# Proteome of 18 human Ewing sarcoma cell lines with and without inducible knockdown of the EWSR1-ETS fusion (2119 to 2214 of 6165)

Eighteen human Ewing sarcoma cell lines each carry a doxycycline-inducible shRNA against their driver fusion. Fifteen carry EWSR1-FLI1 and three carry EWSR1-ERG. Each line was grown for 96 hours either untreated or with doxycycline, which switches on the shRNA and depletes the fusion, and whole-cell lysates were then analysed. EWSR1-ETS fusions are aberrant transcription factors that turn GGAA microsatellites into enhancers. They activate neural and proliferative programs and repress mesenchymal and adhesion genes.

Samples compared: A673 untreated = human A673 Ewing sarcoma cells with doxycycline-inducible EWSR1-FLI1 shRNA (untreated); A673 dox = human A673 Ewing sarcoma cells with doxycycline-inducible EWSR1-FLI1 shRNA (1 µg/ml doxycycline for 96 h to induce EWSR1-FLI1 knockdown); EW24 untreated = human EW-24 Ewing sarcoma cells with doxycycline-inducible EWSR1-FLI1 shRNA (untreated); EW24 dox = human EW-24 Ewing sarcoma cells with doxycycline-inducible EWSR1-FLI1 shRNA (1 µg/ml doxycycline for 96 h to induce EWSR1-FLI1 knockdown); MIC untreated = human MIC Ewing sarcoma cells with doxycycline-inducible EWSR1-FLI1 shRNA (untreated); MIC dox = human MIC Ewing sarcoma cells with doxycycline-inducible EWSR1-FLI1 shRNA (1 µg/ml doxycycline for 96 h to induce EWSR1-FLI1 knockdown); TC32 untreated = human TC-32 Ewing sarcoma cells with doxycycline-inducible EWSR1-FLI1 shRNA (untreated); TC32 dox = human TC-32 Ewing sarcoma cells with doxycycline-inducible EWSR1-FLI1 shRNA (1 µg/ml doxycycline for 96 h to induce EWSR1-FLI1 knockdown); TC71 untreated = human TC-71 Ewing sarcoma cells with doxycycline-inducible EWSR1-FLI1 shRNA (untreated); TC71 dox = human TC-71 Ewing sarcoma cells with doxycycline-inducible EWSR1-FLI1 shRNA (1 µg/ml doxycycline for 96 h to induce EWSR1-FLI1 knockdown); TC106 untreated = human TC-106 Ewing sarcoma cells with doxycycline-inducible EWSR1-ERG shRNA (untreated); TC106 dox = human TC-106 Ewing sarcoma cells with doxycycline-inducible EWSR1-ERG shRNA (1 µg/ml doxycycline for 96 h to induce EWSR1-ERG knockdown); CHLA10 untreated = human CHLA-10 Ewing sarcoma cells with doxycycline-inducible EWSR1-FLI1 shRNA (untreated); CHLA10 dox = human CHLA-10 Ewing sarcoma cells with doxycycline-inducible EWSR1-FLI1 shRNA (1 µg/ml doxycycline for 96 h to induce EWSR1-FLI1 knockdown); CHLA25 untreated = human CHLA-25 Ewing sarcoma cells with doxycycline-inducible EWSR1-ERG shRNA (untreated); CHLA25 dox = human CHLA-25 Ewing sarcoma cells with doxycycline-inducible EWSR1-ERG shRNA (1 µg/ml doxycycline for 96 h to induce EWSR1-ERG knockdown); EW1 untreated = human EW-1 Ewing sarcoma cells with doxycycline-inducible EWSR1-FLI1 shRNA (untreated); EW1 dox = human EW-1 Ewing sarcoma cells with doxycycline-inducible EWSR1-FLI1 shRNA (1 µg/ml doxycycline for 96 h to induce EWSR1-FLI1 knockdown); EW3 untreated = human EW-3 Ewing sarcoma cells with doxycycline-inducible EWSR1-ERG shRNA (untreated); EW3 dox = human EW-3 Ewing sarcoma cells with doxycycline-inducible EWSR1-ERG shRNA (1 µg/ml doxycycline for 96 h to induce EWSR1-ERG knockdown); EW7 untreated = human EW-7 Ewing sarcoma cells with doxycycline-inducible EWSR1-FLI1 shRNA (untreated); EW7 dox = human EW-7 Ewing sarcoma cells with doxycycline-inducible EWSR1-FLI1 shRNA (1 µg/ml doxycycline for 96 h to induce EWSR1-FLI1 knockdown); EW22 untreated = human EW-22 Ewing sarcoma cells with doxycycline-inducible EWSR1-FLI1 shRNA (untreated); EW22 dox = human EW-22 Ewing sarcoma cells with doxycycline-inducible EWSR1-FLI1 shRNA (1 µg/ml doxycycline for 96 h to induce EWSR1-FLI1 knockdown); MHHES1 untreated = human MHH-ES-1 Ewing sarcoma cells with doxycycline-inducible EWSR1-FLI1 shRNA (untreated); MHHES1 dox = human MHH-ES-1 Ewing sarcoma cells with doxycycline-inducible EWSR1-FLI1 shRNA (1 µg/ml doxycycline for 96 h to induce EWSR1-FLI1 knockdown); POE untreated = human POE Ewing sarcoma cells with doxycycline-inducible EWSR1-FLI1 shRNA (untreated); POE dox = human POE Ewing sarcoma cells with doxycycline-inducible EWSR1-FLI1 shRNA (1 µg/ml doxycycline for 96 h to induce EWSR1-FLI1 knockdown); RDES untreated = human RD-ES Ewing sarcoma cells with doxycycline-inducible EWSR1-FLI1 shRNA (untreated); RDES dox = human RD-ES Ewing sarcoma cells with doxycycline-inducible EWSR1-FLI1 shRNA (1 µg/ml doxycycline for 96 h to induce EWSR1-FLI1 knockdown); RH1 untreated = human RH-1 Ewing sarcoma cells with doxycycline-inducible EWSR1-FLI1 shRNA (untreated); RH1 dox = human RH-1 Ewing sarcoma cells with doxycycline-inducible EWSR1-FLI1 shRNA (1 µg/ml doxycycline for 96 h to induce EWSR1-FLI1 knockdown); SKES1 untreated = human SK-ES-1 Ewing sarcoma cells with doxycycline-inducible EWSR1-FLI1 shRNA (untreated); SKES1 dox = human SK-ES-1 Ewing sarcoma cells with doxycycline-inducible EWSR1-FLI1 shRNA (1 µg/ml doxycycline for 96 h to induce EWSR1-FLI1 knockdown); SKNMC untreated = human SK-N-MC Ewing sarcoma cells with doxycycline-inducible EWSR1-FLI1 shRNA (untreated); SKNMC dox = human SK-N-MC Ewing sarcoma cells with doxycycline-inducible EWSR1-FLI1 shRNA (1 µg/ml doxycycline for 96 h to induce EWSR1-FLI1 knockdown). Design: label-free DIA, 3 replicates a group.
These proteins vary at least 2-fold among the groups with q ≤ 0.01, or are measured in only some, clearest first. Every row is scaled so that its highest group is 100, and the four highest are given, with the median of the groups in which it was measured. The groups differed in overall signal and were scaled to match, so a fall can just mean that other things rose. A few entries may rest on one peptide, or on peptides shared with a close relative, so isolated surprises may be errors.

• SMUG1, Single-strand selective monofunctional uracil DNA glycosylase | CHLA10 dox (100), CHLA10 untreated (76), POE dox (64), SKNMC untreated (64), median of 16 (54)
• EDIL3, EGF-like repeat and discoidin I-like domain-containing protein 3 | EW3 dox (100), EW3 untreated (77), RDES dox (35), MHHES1 dox (31), median of 10 (16)
• SCAF11, Protein SCAF11 | EW7 untreated (100), RH1 untreated (78), RH1 dox (67), TC71 untreated (66), median of 36 (35)
• TMX1, Thioredoxin-related transmembrane protein 1 | TC106 dox (100), TC106 untreated (94), MIC dox (73), MIC untreated (72), median of 36 (54)
• ASRGL1, Isoaspartyl peptidase/L-asparaginase | MIC dox (100), MIC untreated (31), CHLA25 untreated (14), EW22 untreated (13), median of 14 (8)
• NAXE, NAD(P)H-hydrate epimerase | EW22 dox (100), EW3 untreated (80), EW22 untreated (78), EW3 dox (76), median of 36 (39)
• CYFIP2, Cytoplasmic FMR1-interacting protein 2 | EW3 dox (100), MIC dox (98), MIC untreated (98), RDES dox (96), median of 36 (37)
• STAM, Signal transducing adapter molecule 1 | CHLA25 untreated (100), CHLA25 dox (95), MIC dox (84), EW3 dox (82), median of 36 (41)
• CMSS1, Protein CMSS1 | SKES1 untreated (100), EW1 untreated (81), EW1 dox (81), SKES1 dox (79), median of 36 (36)
• ARFGAP3, ADP-ribosylation factor GTPase-activating protein 3 | MHHES1 dox (100), A673 dox (75), EW7 dox (65), RH1 dox (62), median of 32 (37)
• ACAT2, Acetyl-CoA acetyltransferase, cytosolic | SKNMC untreated (100), SKNMC dox (82), TC71 untreated (77), TC32 untreated (76), median of 36 (40)
• SP1, Transcription factor Sp1 | MIC dox (100), MHHES1 untreated (77), CHLA10 untreated (74), MIC untreated (74), median of 36 (36)
• CENPK, Centromere protein K | A673 dox (100), TC106 untreated (95), CHLA25 untreated (86), RDES dox (82), median of 36 (47)
• CFAP20, Cilia- and flagella-associated protein 20 | RDES dox (100), RDES untreated (84), EW22 untreated (62), EW22 dox (58), median of 36 (36)
• TRMT61A, tRNA (adenine(58)-N(1))-methyltransferase catalytic subunit TRMT61A | MIC dox (100), MIC untreated (99), RDES untreated (85), EW1 dox (80), median of 36 (53)
• RAB2B, Ras-related protein Rab-2B | EW3 dox (100), CHLA10 untreated (85), TC106 dox (81), EW3 untreated (73), median of 28 (46)
• PTPN11, Tyrosine-protein phosphatase non-receptor type 11 | POE untreated (100), EW24 untreated (95), EW24 dox (90), POE dox (79), median of 36 (36)
• TALDO1, Transaldolase | CHLA25 untreated (100), CHLA25 dox (94), TC71 dox (63), A673 dox (63), median of 36 (42)
• ABI1, Abl interactor 1 | EW7 untreated (100), EW7 dox (96), RDES dox (89), EW24 untreated (82), median of 36 (48)
• HADH, Hydroxyacyl-coenzyme A dehydrogenase, mitochondrial | EW7 dox (100), EW7 untreated (73), CHLA25 untreated (70), SKES1 dox (67), median of 36 (39)
• TWF2, Twinfilin-2 | RDES dox (100), EW3 untreated (100), EW3 dox (99), SKES1 untreated (85), median of 36 (56)
• PCYOX1, Prenylcysteine oxidase 1 | RH1 dox (100), RH1 untreated (72), A673 dox (65), TC71 dox (57), median of 36 (34)
• IQCA1L, IQ and AAA domain-containing protein 1-like | TC106 dox (100), CHLA25 untreated (99), TC32 dox (76), EW3 untreated (71), median of 28 (26)
• TRIR, Telomerase RNA component interacting RNase | SKNMC untreated (100), POE dox (99), CHLA10 untreated (99), SKNMC dox (98), median of 36 (46)
• FKBP10, Peptidyl-prolyl cis-trans isomerase FKBP10 | POE untreated (100), POE dox (93), TC71 dox (78), A673 dox (63), median of 12 (19)
• PTMS, Parathymosin | EW7 dox (100), CHLA25 dox (88), CHLA10 dox (82), TC106 dox (82), median of 36 (44)
• DNAJC2, DnaJ homolog subfamily C member 2 | TC71 untreated (100), SKNMC untreated (96), RDES untreated (91), EW1 untreated (86), median of 36 (64)
• LSS, Lanosterol synthase | SKNMC dox (100), SKNMC untreated (93), POE dox (89), EW7 dox (77), median of 36 (40)
• P4HB, Protein disulfide-isomerase | A673 dox (100), RDES dox (84), EW24 dox (73), EW24 untreated (66), median of 36 (44)
• EIF4H, Eukaryotic translation initiation factor 4H | CHLA10 untreated (100), SKNMC dox (89), SKNMC untreated (87), CHLA10 dox (85), median of 36 (54)
• HEATR5A, HEAT repeat-containing protein 5A | EW22 dox (100), EW1 untreated (84), RDES dox (57), A673 dox (54), median of 10 (45)
• STX5, Syntaxin-5 | A673 dox (100), EW1 dox (94), POE untreated (93), EW1 untreated (88), median of 34 (40)
• CEBPZ, CCAAT/enhancer-binding protein zeta | TC71 untreated (100), RH1 untreated (94), RH1 dox (90), RDES dox (89), median of 36 (50)
• FTSJ3, pre-rRNA 2'-O-ribose RNA methyltransferase FTSJ3 | TC106 untreated (100), TC106 dox (95), TC71 untreated (90), EW1 dox (65), median of 36 (39)
• TERF2, Telomeric repeat-binding factor 2 | CHLA25 untreated (100), CHLA25 dox (87), EW1 untreated (64), A673 dox (55), median of 24 (31)
• PTK7, Inactive tyrosine-protein kinase 7 | TC106 dox (100), EW22 dox (90), POE dox (89), CHLA10 dox (71), median of 36 (31)
• MT-ND5, NADH-ubiquinone oxidoreductase chain 5 | EW7 dox (100), EW7 untreated (94), EW3 untreated (88), CHLA10 untreated (84), median of 30 (55)
• ZNF330, Zinc finger protein 330 | RDES dox (100), RDES untreated (88), CHLA10 untreated (74), RH1 untreated (70), median of 14 (65)
• FLRT2, Leucine-rich repeat transmembrane protein FLRT2 | TC32 untreated (100), TC32 dox (78), MIC untreated (72), TC106 untreated (63), median of 30 (33)
• VPS28, Vacuolar protein sorting-associated protein 28 homolog | EW3 untreated (100), A673 dox (98), EW3 dox (97), A673 untreated (97), median of 36 (50)
• HPF1, Histone PARylation factor 1 | POE dox (100), CHLA10 dox (93), EW3 dox (91), POE untreated (85), median of 36 (55)
• TLE3, Transducin-like enhancer protein 3 | CHLA10 dox (100), POE untreated (90), POE dox (71), CHLA10 untreated (68), median of 36 (39)
• DBN1, Drebrin | EW3 dox (100), TC106 dox (97), EW3 untreated (88), POE dox (88), median of 36 (43)
• CRADD, Death domain-containing protein CRADD | POE untreated (100), SKNMC untreated (100), POE dox (96), SKNMC dox (81), median of 12 (50)
• RAB18, Ras-related protein Rab-18 | CHLA25 dox (100), CHLA25 untreated (91), TC106 untreated (41), EW7 untreated (39), median of 36 (31)
• DDX24, ATP-dependent RNA helicase DDX24 | RDES dox (100), EW1 untreated (91), RDES untreated (89), EW1 dox (80), median of 36 (54)
• TOR1A, Torsin-1A | POE untreated (100), POE dox (83), RDES untreated (72), RDES dox (68), median of 34 (36)
• ARHGEF2, Rho guanine nucleotide exchange factor 2 | CHLA10 untreated (100), TC32 untreated (98), TC32 dox (91), EW3 dox (80), median of 36 (42)
• CRAT, Carnitine O-acetyltransferase | SKES1 dox (100), MHHES1 dox (80), CHLA10 dox (73), SKES1 untreated (70), median of 26 (25)
• RRM1, Ribonucleoside-diphosphate reductase large subunit | CHLA25 untreated (100), CHLA25 dox (96), TC32 untreated (78), SKNMC untreated (77), median of 36 (47)
• DDX3Y, ATP-dependent RNA helicase DDX3Y | RH1 untreated (100), RH1 dox (92), EW7 untreated (53), EW1 untreated (52), median of 28 (35)
• EXOSC8, Exosome complex component RRP43 | TC71 untreated (100), TC71 dox (92), CHLA25 untreated (84), A673 untreated (79), median of 36 (50)
• DDI2, Protein DDI1 homolog 2 | EW7 untreated (100), EW7 dox (89), EW22 untreated (85), SKES1 dox (74), median of 34 (43)
• CLIC4, Chloride intracellular channel protein 4 | EW7 dox (100), EW22 dox (100), EW22 untreated (88), SKNMC dox (87), median of 36 (55)
• GPAT4, Glycerol-3-phosphate acyltransferase 4 | MHHES1 dox (100), EW24 untreated (87), EW24 dox (87), MHHES1 untreated (81), median of 32 (40)
• RANBP9, Ran-binding protein 9 | A673 untreated (100), EW3 untreated (98), POE untreated (95), CHLA10 untreated (84), median of 36 (54)
• QTRT2, Queuine tRNA-ribosyltransferase accessory subunit 2 | MIC untreated (100), MIC dox (100), CHLA25 dox (91), EW24 dox (86), median of 36 (53)
• C12orf57, Protein C10 | TC106 dox (100), TC106 untreated (47), CHLA25 untreated (25), CHLA25 dox (10), median of 16 (6)
• MAP2K1, Dual specificity mitogen-activated protein kinase kinase 1 | CHLA25 dox (100), CHLA25 untreated (99), RDES dox (89), RDES untreated (82), median of 36 (56)
• NAE1, NEDD8-activating enzyme E1 regulatory subunit | CHLA10 dox (100), CHLA25 untreated (88), CHLA25 dox (88), EW22 untreated (87), median of 36 (44)
• PAAF1, Proteasomal ATPase-associated factor 1 | SKNMC untreated (100), SKNMC dox (93), SKES1 dox (78), TC106 untreated (77), median of 36 (58)
• AARS1, Alanine--tRNA ligase, cytoplasmic | CHLA25 dox (100), CHLA25 untreated (96), SKNMC untreated (67), MHHES1 untreated (64), median of 36 (38)
• RALA, Ras-related protein Ral-A | EW7 dox (100), RDES dox (90), CHLA10 untreated (78), EW7 untreated (73), median of 36 (37)
• UBE2O, (E3-independent) E2 ubiquitin-conjugating enzyme | RDES dox (100), A673 dox (77), RDES untreated (74), MIC untreated (72), median of 36 (39)
• NUBP1, Cytosolic Fe-S cluster assembly factor NUBP1 | TC106 dox (100), POE untreated (92), SKNMC dox (91), SKNMC untreated (89), median of 36 (48)
• JAK1, Tyrosine-protein kinase JAK1 | CHLA25 dox (100), EW24 untreated (91), TC32 dox (90), POE dox (86), median of 36 (43)
• TFCP2, Alpha-globin transcription factor CP2 | EW7 dox (100), EW7 untreated (100), POE dox (98), EW24 dox (86), median of 34 (49)
• DIS3, Exosome complex exonuclease RRP44 | CHLA10 dox (100), CHLA10 untreated (92), TC71 untreated (89), TC71 dox (85), median of 36 (41)
• FAM98A, Protein FAM98A | RDES dox (100), RDES untreated (73), TC71 dox (67), A673 dox (66), median of 36 (41)
• NDUFS8, NADH dehydrogenase [ubiquinone] iron-sulfur protein 8, mitochondrial | EW3 dox (100), CHLA10 untreated (94), EW7 dox (93), TC71 dox (91), median of 36 (42)
• NOP16, Nucleolar protein 16 | TC71 untreated (100), EW1 untreated (99), RH1 untreated (93), EW1 dox (89), median of 36 (33)
• AATF, Protein AATF | EW1 untreated (100), MIC dox (98), EW24 untreated (96), EW1 dox (91), median of 36 (50)
• COMMD3, COMM domain-containing protein 3 | TC106 dox (100), CHLA25 untreated (72), TC106 untreated (69), TC71 dox (66), median of 36 (49)
• ATP5PD, ATP synthase peripheral stalk subunit d, mitochondrial | TC106 dox (100), TC106 untreated (87), EW7 dox (74), TC71 dox (72), median of 36 (39)
• NKRF, NF-kappa-B-repressing factor | CHLA10 untreated (100), TC71 dox (95), EW22 untreated (92), EW22 dox (90), median of 36 (55)
• CD47, Leukocyte surface antigen CD47 | EW7 dox (100), TC106 dox (94), A673 dox (70), MHHES1 dox (65), median of 36 (40)
• PLCB4, 1-phosphatidylinositol 4,5-bisphosphate phosphodiesterase beta-4 | EW7 dox (100), TC106 dox (95), TC32 untreated (81), TC32 dox (74), median of 36 (34)
• RNF181, E3 ubiquitin-protein ligase RNF181 | RH1 dox (100), RH1 untreated (91), RDES untreated (52), RDES dox (37), median of 30 (19)
• CNOT11, CCR4-NOT transcription complex subunit 11 | RH1 dox (100), RH1 untreated (100), TC71 untreated (97), TC32 untreated (79), median of 36 (42)
• HPRT1, Hypoxanthine-guanine phosphoribosyltransferase | CHLA25 untreated (100), CHLA25 dox (97), SKNMC untreated (94), SKNMC dox (88), median of 36 (49)
• LYSMD2, LysM and putative peptidoglycan-binding domain-containing protein 2 | TC106 dox (100), EW1 untreated (86), EW1 dox (86), TC106 untreated (85), median of 28 (37)
• PRKCI, Protein kinase C iota type | RH1 dox (100), RH1 untreated (96), TC71 untreated (92), EW24 dox (84), median of 36 (47)
• MRPL57, Large ribosomal subunit protein mL63 | RH1 dox (100), RH1 untreated (79), MHHES1 dox (73), RDES dox (69), median of 36 (39)
• METTL3, N(6)-adenosine-methyltransferase catalytic subunit METTL3 | CHLA25 untreated (100), EW7 dox (88), CHLA25 dox (85), EW1 dox (82), median of 36 (42)
• UBA5, Ubiquitin-like modifier-activating enzyme 5 | SKNMC untreated (100), TC71 untreated (99), SKNMC dox (90), MIC dox (86), median of 36 (54)
• STAMBPL1, AMSH-like protease | RDES untreated (100), EW1 dox (53), RDES dox (52), A673 dox (45), median of 14 (27)
• CARMIL1, F-actin-uncapping protein LRRC16A | EW7 dox (100), MHHES1 dox (97), A673 untreated (93), EW1 untreated (87), median of 12 (61)
• EMC3, ER membrane protein complex subunit 3 | EW1 dox (100), A673 untreated (93), EW1 untreated (86), A673 dox (81), median of 36 (29)
• PMM2, Phosphomannomutase 2 | RDES dox (100), EW22 dox (82), RDES untreated (80), EW22 untreated (75), median of 36 (46)
• MTPN, Myotrophin | TC106 dox (100), TC106 untreated (54), CHLA10 dox (30), SKNMC untreated (28), median of 36 (19)
• RTN3, Reticulon-3 | CHLA25 dox (100), CHLA25 untreated (87), EW22 untreated (51), EW22 dox (50), median of 36 (28)
• ACBD3, Golgi resident protein GCP60 | CHLA10 dox (100), CHLA10 untreated (67), POE dox (54), EW24 dox (52), median of 36 (34)
• PXDN, Peroxidasin homolog | EW22 dox (100), EW22 untreated (59), EW1 dox (47), EW1 untreated (35), median of 30 (16)
• GTF2A2, Transcription initiation factor IIA subunit 2 | TC32 dox (100), A673 untreated (97), EW7 dox (96), EW22 dox (93), median of 30 (62)
• ARAP1, Arf-GAP with Rho-GAP domain, ANK repeat and PH domain-containing protein 1 | A673 dox (100), A673 untreated (97), EW22 untreated (92), EW22 dox (83), median of 24 (38)
• SPG21, Maspardin | POE untreated (100), SKNMC untreated (94), SKNMC dox (83), EW3 dox (77), median of 32 (44)